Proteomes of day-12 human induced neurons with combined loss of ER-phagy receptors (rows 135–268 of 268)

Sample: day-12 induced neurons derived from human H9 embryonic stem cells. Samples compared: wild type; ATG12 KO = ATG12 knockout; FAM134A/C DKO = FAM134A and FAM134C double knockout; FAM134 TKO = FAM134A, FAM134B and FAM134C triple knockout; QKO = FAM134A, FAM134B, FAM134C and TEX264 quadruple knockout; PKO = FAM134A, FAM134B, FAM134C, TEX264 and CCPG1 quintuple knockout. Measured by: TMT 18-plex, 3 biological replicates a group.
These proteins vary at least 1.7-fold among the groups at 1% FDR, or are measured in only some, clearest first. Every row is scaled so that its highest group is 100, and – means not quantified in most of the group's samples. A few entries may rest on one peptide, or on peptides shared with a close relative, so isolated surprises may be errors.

  HNRNPL | wild type = 48, ATG12 KO = 82, FAM134A/C DKO = 55, FAM134 TKO = 65, QKO = 63, PKO = 100
  PTMS | wild type = 100, ATG12 KO = 38, FAM134A/C DKO = 67, FAM134 TKO = 73, QKO = 58, PKO = 49
  PTGS1 | wild type = 50, ATG12 KO = 94, FAM134A/C DKO = 64, FAM134 TKO = 75, QKO = 77, PKO = 100
  UQCRC1 | wild type = 49, ATG12 KO = 100, FAM134A/C DKO = 60, FAM134 TKO = 72, QKO = 61, PKO = 98
  POMK | wild type = 51, ATG12 KO = 100, FAM134A/C DKO = 64, FAM134 TKO = 57, QKO = 56, PKO = 59
  FADS1 | wild type = 49, ATG12 KO = 100, FAM134A/C DKO = 58, FAM134 TKO = 63, QKO = 55, PKO = 72
  TGM2 | wild type = 28, ATG12 KO = 66, FAM134A/C DKO = 100, FAM134 TKO = 82, QKO = 52, PKO = 60
  EIF2S3 | wild type = 57, ATG12 KO = 100, FAM134A/C DKO = 65, FAM134 TKO = 71, QKO = 68, PKO = 92
  GNPAT | wild type = 52, ATG12 KO = 100, FAM134A/C DKO = 62, FAM134 TKO = 56, QKO = 57, PKO = 59
  EXOSC8 | wild type = 57, ATG12 KO = 93, FAM134A/C DKO = 73, FAM134 TKO = 79, QKO = 74, PKO = 100
  RAB24 | wild type = 91, ATG12 KO = 56, FAM134A/C DKO = 96, FAM134 TKO = 100, QKO = 96, PKO = 96
  ATP5F1C | wild type = 56, ATG12 KO = 100, FAM134A/C DKO = 54, FAM134 TKO = 58, QKO = 54, PKO = 83
  SPRYD4 | wild type = 53, ATG12 KO = 100, FAM134A/C DKO = 57, FAM134 TKO = 49, QKO = 50, PKO = 74
  FAM3C | wild type = 57, ATG12 KO = 100, FAM134A/C DKO = 61, FAM134 TKO = 62, QKO = 59, PKO = 61
  TIMM9 | wild type = 87, ATG12 KO = 34, FAM134A/C DKO = 60, FAM134 TKO = 64, QKO = 75, PKO = 100
  TM9SF4 | wild type = 53, ATG12 KO = 100, FAM134A/C DKO = 59, FAM134 TKO = 58, QKO = 58, PKO = 57
  LRRC59 | wild type = 52, ATG12 KO = 98, FAM134A/C DKO = 70, FAM134 TKO = 82, QKO = 73, PKO = 100
  DHRS4 | wild type = 57, ATG12 KO = 100, FAM134A/C DKO = 60, FAM134 TKO = 60, QKO = 60, PKO = 65
  RECK | wild type = 22, ATG12 KO = 48, FAM134A/C DKO = 100, FAM134 TKO = 20, QKO = 20, PKO = 100
  WFIKKN1 | wild type = 53, ATG12 KO = 100, FAM134A/C DKO = 69, FAM134 TKO = 68, QKO = 73, PKO = 91
  MCCC1 | wild type = 45, ATG12 KO = 52, FAM134A/C DKO = 38, FAM134 TKO = 87, QKO = 100, PKO = 72
  GLUL | wild type = 58, ATG12 KO = 100, FAM134A/C DKO = 66, FAM134 TKO = 67, QKO = 67, PKO = 86
  HEXIM1 | wild type = 100, ATG12 KO = 51, FAM134A/C DKO = 83, FAM134 TKO = 74, QKO = 80, PKO = 71
  PFDN1 | wild type = 100, ATG12 KO = 47, FAM134A/C DKO = 83, FAM134 TKO = 77, QKO = 78, PKO = 78
  NDUFA8 | wild type = 50, ATG12 KO = 100, FAM134A/C DKO = 67, FAM134 TKO = 74, QKO = 66, PKO = 90
  VPS11 | wild type = 71, ATG12 KO = 100, FAM134A/C DKO = 74, FAM134 TKO = 63, QKO = 64, PKO = 45
  IDH3B | wild type = 62, ATG12 KO = 100, FAM134A/C DKO = 59, FAM134 TKO = 54, QKO = 56, PKO = 84
  APIP | wild type = 53, ATG12 KO = 89, FAM134A/C DKO = 67, FAM134 TKO = 77, QKO = 77, PKO = 100
  COPS6 | wild type = 58, ATG12 KO = 100, FAM134A/C DKO = 63, FAM134 TKO = 59, QKO = 62, PKO = 74
  NDUFS8 | wild type = 55, ATG12 KO = 100, FAM134A/C DKO = 61, FAM134 TKO = 63, QKO = 58, PKO = 79
  ANXA4 | wild type = 51, ATG12 KO = 100, FAM134A/C DKO = 61, FAM134 TKO = 63, QKO = 68, PKO = 77
  ISL1 | wild type = 100, ATG12 KO = 54, FAM134A/C DKO = 100, FAM134 TKO = 94, QKO = 82, PKO = 73
  HDGF | wild type = 100, ATG12 KO = 53, FAM134A/C DKO = 83, FAM134 TKO = 83, QKO = 84, PKO = 86
  CSPG4 | wild type = 54, ATG12 KO = 94, FAM134A/C DKO = 58, FAM134 TKO = 59, QKO = 60, PKO = 100
  HSD17B12 | wild type = 53, ATG12 KO = 100, FAM134A/C DKO = 72, FAM134 TKO = 73, QKO = 66, PKO = 67
  COL4A2 | wild type = 47, ATG12 KO = 98, FAM134A/C DKO = 51, FAM134 TKO = 67, QKO = 74, PKO = 100
  LGMN | wild type = 57, ATG12 KO = 88, FAM134A/C DKO = 71, FAM134 TKO = 76, QKO = 71, PKO = 100
  WARS1 | wild type = 57, ATG12 KO = 100, FAM134A/C DKO = 59, FAM134 TKO = 69, QKO = 64, PKO = 69
  HSD17B10 | wild type = 57, ATG12 KO = 100, FAM134A/C DKO = 70, FAM134 TKO = 80, QKO = 73, PKO = 99
  ARPP19 | wild type = 100, ATG12 KO = 50, FAM134A/C DKO = 80, FAM134 TKO = 59, QKO = 64, PKO = 49
  ABCD3 | wild type = 57, ATG12 KO = 100, FAM134A/C DKO = 64, FAM134 TKO = 58, QKO = 60, PKO = 57
  C19orf25 | wild type = 100, ATG12 KO = 46, FAM134A/C DKO = 79, FAM134 TKO = 73, QKO = 84, PKO = 92
  ARFRP1 | wild type = 56, ATG12 KO = 100, FAM134A/C DKO = 58, FAM134 TKO = 53, QKO = 57, PKO = 54
  ATP1B1 | wild type = 55, ATG12 KO = 100, FAM134A/C DKO = 64, FAM134 TKO = 73, QKO = 59, PKO = 78
  CIAO2B | wild type = 100, ATG12 KO = 54, FAM134A/C DKO = 86, FAM134 TKO = 80, QKO = 81, PKO = 83
  CBX5 | wild type = 54, ATG12 KO = 85, FAM134A/C DKO = 60, FAM134 TKO = 71, QKO = 62, PKO = 100
  SLC25A5 | wild type = 53, ATG12 KO = 100, FAM134A/C DKO = 74, FAM134 TKO = 75, QKO = 71, PKO = 90
  EXTL3 | wild type = 56, ATG12 KO = 100, FAM134A/C DKO = 70, FAM134 TKO = 74, QKO = 65, PKO = 85
  PLCB4 | wild type = 58, ATG12 KO = 100, FAM134A/C DKO = 63, FAM134 TKO = 65, QKO = 64, PKO = 77
  COL1A1 | wild type = 30, ATG12 KO = 37, FAM134A/C DKO = 100, FAM134 TKO = 33, QKO = 46, PKO = 59
  EBNA1BP2 | wild type = 57, ATG12 KO = 93, FAM134A/C DKO = 70, FAM134 TKO = 81, QKO = 75, PKO = 100
  NARF | wild type = 54, ATG12 KO = 80, FAM134A/C DKO = 72, FAM134 TKO = 81, QKO = 75, PKO = 100
  GALNT9 | wild type = 52, ATG12 KO = 100, FAM134A/C DKO = 64, FAM134 TKO = 54, QKO = 60, PKO = 63
  TICAM2 | wild type = 54, ATG12 KO = 100, FAM134A/C DKO = 66, FAM134 TKO = 61, QKO = 58, PKO = 59
  MTA3 | wild type = 56, ATG12 KO = 100, FAM134A/C DKO = 60, FAM134 TKO = 55, QKO = 58, PKO = 75
  RRM1 | wild type = 61, ATG12 KO = 100, FAM134A/C DKO = 68, FAM134 TKO = 51, QKO = 62, PKO = 59
  MGMT | wild type = 75, ATG12 KO = 47, FAM134A/C DKO = 67, FAM134 TKO = 87, QKO = 81, PKO = 100
  PKMYT1 | wild type = 56, ATG12 KO = 100, FAM134A/C DKO = 67, FAM134 TKO = 70, QKO = 69, PKO = 98
  LCMT1 | wild type = 57, ATG12 KO = 100, FAM134A/C DKO = 65, FAM134 TKO = 65, QKO = 64, PKO = 84
  L1TD1 | wild type = 54, ATG12 KO = 100, FAM134A/C DKO = 96, FAM134 TKO = 100, QKO = 98, PKO = 100
  SCG3 | wild type = 100, ATG12 KO = 53, FAM134A/C DKO = 72, FAM134 TKO = 69, QKO = 70, PKO = 73
  SLC12A4 | wild type = 56, ATG12 KO = 100, FAM134A/C DKO = 61, FAM134 TKO = 66, QKO = 65, PKO = 75
  YIPF4 | wild type = 57, ATG12 KO = 100, FAM134A/C DKO = 64, FAM134 TKO = 60, QKO = 60, PKO = 58
  GLRX2 | wild type = 50, ATG12 KO = 100, FAM134A/C DKO = 61, FAM134 TKO = 60, QKO = 57, PKO = 83
  COL18A1 | wild type = 51, ATG12 KO = 68, FAM134A/C DKO = 79, FAM134 TKO = 79, QKO = 82, PKO = 100
  WDR77 | wild type = 53, ATG12 KO = 100, FAM134A/C DKO = 65, FAM134 TKO = 60, QKO = 65, PKO = 79
  DBI | wild type = 100, ATG12 KO = 41, FAM134A/C DKO = 69, FAM134 TKO = 52, QKO = 48, PKO = 42
  EARS2 | wild type = 71, ATG12 KO = 100, FAM134A/C DKO = 66, FAM134 TKO = 55, QKO = 59, PKO = 54
  NRBF2 | wild type = 55, ATG12 KO = 100, FAM134A/C DKO = 67, FAM134 TKO = 72, QKO = 67, PKO = 93
  C14orf119 | wild type = 100, ATG12 KO = 51, FAM134A/C DKO = 83, FAM134 TKO = 81, QKO = 90, PKO = 88
  TACC3 | wild type = 55, ATG12 KO = 80, FAM134A/C DKO = 63, FAM134 TKO = 63, QKO = 63, PKO = 100
  MRPS26 | wild type = 60, ATG12 KO = 100, FAM134A/C DKO = 58, FAM134 TKO = 56, QKO = 58, PKO = 86
  NASP | wild type = 100, ATG12 KO = 56, FAM134A/C DKO = 91, FAM134 TKO = 86, QKO = 86, PKO = 91
  JPT1 | wild type = 100, ATG12 KO = 51, FAM134A/C DKO = 85, FAM134 TKO = 52, QKO = 57, PKO = 48
  CYB5R3 | wild type = 57, ATG12 KO = 100, FAM134A/C DKO = 71, FAM134 TKO = 67, QKO = 66, PKO = 68
  BCL9L | wild type = 100, ATG12 KO = 56, FAM134A/C DKO = 93, FAM134 TKO = 92, QKO = 100, PKO = 81
  B4GALT4 | wild type = 57, ATG12 KO = 100, FAM134A/C DKO = 66, FAM134 TKO = 65, QKO = 62, PKO = 70
  PRKX | wild type = 69, ATG12 KO = 100, FAM134A/C DKO = 76, FAM134 TKO = 68, QKO = 72, PKO = 58
  AGRN | wild type = 57, ATG12 KO = 81, FAM134A/C DKO = 63, FAM134 TKO = 78, QKO = 76, PKO = 100
  CORO2A | wild type = 57, ATG12 KO = 100, FAM134A/C DKO = 63, FAM134 TKO = 58, QKO = 58, PKO = 54
  PYGO1 | wild type = 100, ATG12 KO = 56, FAM134A/C DKO = 87, FAM134 TKO = 79, QKO = 87, PKO = 78
  RHOB | wild type = 57, ATG12 KO = 100, FAM134A/C DKO = 64, FAM134 TKO = 70, QKO = 63, PKO = 78
  HYPK | wild type = 100, ATG12 KO = 56, FAM134A/C DKO = 87, FAM134 TKO = 65, QKO = 73, PKO = 65
  RAB6A | wild type = 81, ATG12 KO = 100, FAM134A/C DKO = 92, FAM134 TKO = 87, QKO = 81, PKO = 57
  PRAF2 | wild type = 49, ATG12 KO = 62, FAM134A/C DKO = 98, FAM134 TKO = 92, QKO = 100, PKO = 88
  AOX1 | wild type = 50, ATG12 KO = 100, FAM134A/C DKO = 60, FAM134 TKO = 70, QKO = 69, PKO = 100
  SS18 | wild type = 100, ATG12 KO = 46, FAM134A/C DKO = 72, FAM134 TKO = 46, QKO = 49, PKO = 51
  RHOT1 | wild type = 55, ATG12 KO = 100, FAM134A/C DKO = 64, FAM134 TKO = 70, QKO = 66, PKO = 78
  CRCP | wild type = 100, ATG12 KO = 55, FAM134A/C DKO = 89, FAM134 TKO = 82, QKO = 91, PKO = 83
  DCTD | wild type = 60, ATG12 KO = 100, FAM134A/C DKO = 64, FAM134 TKO = 55, QKO = 62, PKO = 81
  VWA5A | wild type = 60, ATG12 KO = 100, FAM134A/C DKO = 69, FAM134 TKO = 55, QKO = 65, PKO = 67
  DENND10 | wild type = 55, ATG12 KO = 100, FAM134A/C DKO = 64, FAM134 TKO = 73, QKO = 65, PKO = 73
  GRIA3 | wild type = 86, ATG12 KO = 100, FAM134A/C DKO = 85, FAM134 TKO = 72, QKO = 72, PKO = 57
  ENSA | wild type = 100, ATG12 KO = 55, FAM134A/C DKO = 80, FAM134 TKO = 56, QKO = 64, PKO = 54
  HMGB2 | wild type = 100, ATG12 KO = 57, FAM134A/C DKO = 92, FAM134 TKO = 87, QKO = 88, PKO = 94
  HS3ST3A1 | wild type = 67, ATG12 KO = 50, FAM134A/C DKO = 81, FAM134 TKO = 92, QKO = 99, PKO = 100
  EXTL2 | wild type = 54, ATG12 KO = 100, FAM134A/C DKO = 73, FAM134 TKO = 52, QKO = 56, PKO = 69
  SHF | wild type = 100, ATG12 KO = 61, FAM134A/C DKO = 83, FAM134 TKO = 63, QKO = 65, PKO = 56
  POLR1D | wild type = 55, ATG12 KO = 88, FAM134A/C DKO = 78, FAM134 TKO = 86, QKO = 74, PKO = 100
  NUCKS1 | wild type = 100, ATG12 KO = 54, FAM134A/C DKO = 88, FAM134 TKO = 81, QKO = 77, PKO = 73
  ABCD1 | wild type = 57, ATG12 KO = 100, FAM134A/C DKO = 64, FAM134 TKO = 67, QKO = 66, PKO = 78
  APBA1 | wild type = 100, ATG12 KO = 56, FAM134A/C DKO = 51, FAM134 TKO = 56, QKO = 52, PKO = 58
  DNTTIP1 | wild type = 53, ATG12 KO = 100, FAM134A/C DKO = 69, FAM134 TKO = 65, QKO = 66, PKO = 92
  ALDH1A1 | wild type = 58, ATG12 KO = 100, FAM134A/C DKO = 67, FAM134 TKO = 76, QKO = 79, PKO = 96
  JPT2 | wild type = 100, ATG12 KO = 55, FAM134A/C DKO = 84, FAM134 TKO = 62, QKO = 76, PKO = 68
  PRRT1 | wild type = 100, ATG12 KO = 56, FAM134A/C DKO = 81, FAM134 TKO = 73, QKO = 75, PKO = 71
  DPP9 | wild type = 80, ATG12 KO = 100, FAM134A/C DKO = 86, FAM134 TKO = 70, QKO = 66, PKO = 56
  TIMM10 | wild type = 88, ATG12 KO = 51, FAM134A/C DKO = 75, FAM134 TKO = 67, QKO = 73, PKO = 100
  BASP1 | wild type = 100, ATG12 KO = 62, FAM134A/C DKO = 80, FAM134 TKO = 50, QKO = 43, PKO = 58
  SUMO3 | wild type = 100, ATG12 KO = 57, FAM134A/C DKO = 84, FAM134 TKO = 69, QKO = 83, PKO = 69
  PEA15 | wild type = 100, ATG12 KO = 64, FAM134A/C DKO = 89, FAM134 TKO = 63, QKO = 70, PKO = 51
  ATG4C | wild type = 65, ATG12 KO = 100, FAM134A/C DKO = 71, FAM134 TKO = 62, QKO = 64, PKO = 58
  SMAP | wild type = 100, ATG12 KO = 57, FAM134A/C DKO = 85, FAM134 TKO = 65, QKO = 76, PKO = 74
  BHMT | wild type = 53, ATG12 KO = 100, FAM134A/C DKO = 53, FAM134 TKO = 67, QKO = 56, PKO = 93
  SF3B5 | wild type = 49, ATG12 KO = 62, FAM134A/C DKO = 64, FAM134 TKO = 69, QKO = 51, PKO = 100
  TMEM70 | wild type = 49, ATG12 KO = 100, FAM134A/C DKO = 59, FAM134 TKO = 52, QKO = 54, PKO = 49
  GPALPP1 | wild type = 100, ATG12 KO = 55, FAM134A/C DKO = 83, FAM134 TKO = 77, QKO = 80, PKO = 78
  CLTB | wild type = 100, ATG12 KO = 64, FAM134A/C DKO = 77, FAM134 TKO = 56, QKO = 57, PKO = 57
  CALM1 | wild type = 100, ATG12 KO = 55, FAM134A/C DKO = 63, FAM134 TKO = 52, QKO = 48, PKO = 52
  CD63 | wild type = 55, ATG12 KO = 100, FAM134A/C DKO = 69, FAM134 TKO = 64, QKO = 59, PKO = 65
  PSMD12 | wild type = 77, ATG12 KO = 100, FAM134A/C DKO = 85, FAM134 TKO = 77, QKO = 78, PKO = 58
  NUCB1 | wild type = 100, ATG12 KO = 55, FAM134A/C DKO = 86, FAM134 TKO = 70, QKO = 78, PKO = 76
  PLBD2 | wild type = 65, ATG12 KO = 100, FAM134A/C DKO = 71, FAM134 TKO = 57, QKO = 66, PKO = 65
  CHM | wild type = 92, ATG12 KO = 100, FAM134A/C DKO = 90, FAM134 TKO = 91, QKO = 82, PKO = 56
  ATP5PF | wild type = 100, ATG12 KO = 49, FAM134A/C DKO = 59, FAM134 TKO = 60, QKO = 61, PKO = 68
  TRIR | wild type = 100, ATG12 KO = 52, FAM134A/C DKO = 67, FAM134 TKO = 81, QKO = 94, PKO = 82
  SLC12A7 | wild type = 49, ATG12 KO = 100, FAM134A/C DKO = 52, FAM134 TKO = 52, QKO = 67, PKO = 66
  TMSB10 | wild type = 100, ATG12 KO = 67, FAM134A/C DKO = 53, FAM134 TKO = 62, QKO = 53, PKO = 64
  LAMTOR5 | wild type = 100, ATG12 KO = 64, FAM134A/C DKO = 74, FAM134 TKO = 60, QKO = 58, PKO = 55
  CISD1 | wild type = 60, ATG12 KO = 69, FAM134A/C DKO = 54, FAM134 TKO = 100, QKO = 57, PKO = 67
  IDH3G | wild type = 68, ATG12 KO = 100, FAM134A/C DKO = 55, FAM134 TKO = 72, QKO = 74, PKO = 68
  SHOC2 | wild type = 67, ATG12 KO = 100, FAM134A/C DKO = 73, FAM134 TKO = 56, QKO = 66, PKO = 61
  RCOR1 | wild type = 68, ATG12 KO = 61, FAM134A/C DKO = 54, FAM134 TKO = 100, QKO = 84, PKO = 70
  TNFAIP8 | wild type = 75, ATG12 KO = 100, FAM134A/C DKO = 79, FAM134 TKO = 58, QKO = 67, PKO = 57